Metabolite levels in Synechococcus elongatus PCC 11801 across a light-dark cycle and under continuous light

Cultures of the fast-growing cyanobacterium Synechococcus elongatus PCC 11801 were grown under sinusoidal light on a 14-hour light, 10-hour dark cycle. Cells were sampled during the second cycle in the morning, at mid-day, in the evening and at midnight, and compared with cells grown under constant light of the same peak intensity. Polar metabolites were extracted and measured by negative-mode LC-MS against a fully 13C-labelled extract of the same strain. This shows how central carbon, nucleotide and amino acid metabolism shift with the daily light rhythm in a strain of interest for outdoor biofuel production.

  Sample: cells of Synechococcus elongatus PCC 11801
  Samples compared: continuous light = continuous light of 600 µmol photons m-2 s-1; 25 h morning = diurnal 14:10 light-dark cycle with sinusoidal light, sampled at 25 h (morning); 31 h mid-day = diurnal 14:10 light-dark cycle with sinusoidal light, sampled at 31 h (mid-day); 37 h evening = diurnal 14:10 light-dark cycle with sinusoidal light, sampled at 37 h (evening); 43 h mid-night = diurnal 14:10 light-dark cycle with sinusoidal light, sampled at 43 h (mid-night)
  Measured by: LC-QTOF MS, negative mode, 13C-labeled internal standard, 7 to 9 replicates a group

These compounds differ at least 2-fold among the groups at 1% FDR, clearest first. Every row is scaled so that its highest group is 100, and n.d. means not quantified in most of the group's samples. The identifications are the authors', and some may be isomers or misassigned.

molecule	continuous light	25 h morning	31 h mid-day	37 h evening	43 h mid-night
gamma-Glutamyltryptophan	1	100	1	4	29
Ribulose 1,5-bisphosphate	100	4	68	57	4
Fructose 1,6-bisphosphate	100	6	34	6	4
Sedoheptulose 1,7-bisphosphate	100	2	26	3	2
Xanthosine monophosphate	15	7	7	37	100
IMP	100	20	78	6	16
gamma-Glutamyltyrosine	5	100	6	25	94
gamma-Glutamylisoleucine	14	100	10	34	85
UDP-N-acetylglucosamine	82	100	84	23	8
gamma-Glutamylmethionine	20	100	16	45	91
gamma-Glutamylleucine	13	100	17	13	27
6-Phosphogluconic acid	100	20	78	23	9
dTDP-rhamnose	24	100	24	26	14
Glucose 6-phosphate	65	15	100	47	11
CMP	100	29	32	12	33
Sucrose 6-phosphate	100	5	29	9	5
Sedoheptulose 7-phosphate	85	15	100	59	16
UDP-glucuronic acid	60	100	60	41	14
GMP	100	27	24	11	22
3-Phosphoglyceric acid	100	33	78	21	26
gamma-Glutamylglutamic acid	17	100	52	27	78
Phosphoenolpyruvic acid	96	46	100	12	29
ADP-ribose 1,2-cyclic phosphate	18	100	19	27	23
gamma-Glutamylvaline	29	100	24	25	49
NADP+	18	100	16	29	28
AMP	89	100	62	21	57
N-Acetylglucosamine 6-phosphate	56	11	100	26	20
N-Acetylglutamic acid	72	31	100	30	23
gamma-Glutamylphenylalanine	8	100	7	16	30
Fructose 6-phosphate	84	15	100	48	13
Sucrose	100	16	23	46	47
UDP-glucose	31	100	43	45	26
NAD+ or UDP-xylose	31	100	45	41	42
Glutamic acid	100	33	69	61	73
dTMP	88	26	100	47	52
GDP-fucose	33	100	28	35	24
Glutathione disulfide	41	100	32	51	29
GDP-mannose	43	100	33	53	29
Pyroglutamic acid	100	37	72	61	75
UMP	100	35	54	61	63
Gamma-aminobutyric acid	100	40	72	66	76
gamma-Glutamylalanine	51	86	29	19	100
GDP	71	70	100	35	60
UDP	41	43	50	43	100
UTP	43	46	53	45	100
Aspartic acid	80	50	100	50	42

Ribulose 1,5-bisphosphate, fructose 1,6-bisphosphate, sedoheptulose 1,7-bisphosphate and sucrose 6-phosphate are highest under continuous light, reach about a quarter to two-thirds of that at mid-day, and fall to a few percent in the morning and midnight samples. All but ribulose 1,5-bisphosphate are also low in the evening. This fits Calvin-cycle and sucrose synthesis intermediates that depend on light. Several gamma-glutamyl dipeptides peak in the morning sample, and those with tyrosine, isoleucine and methionine are also high at midnight. Cultures under constant light may differ from the cycling cultures in growth rate and density as well as in light regime.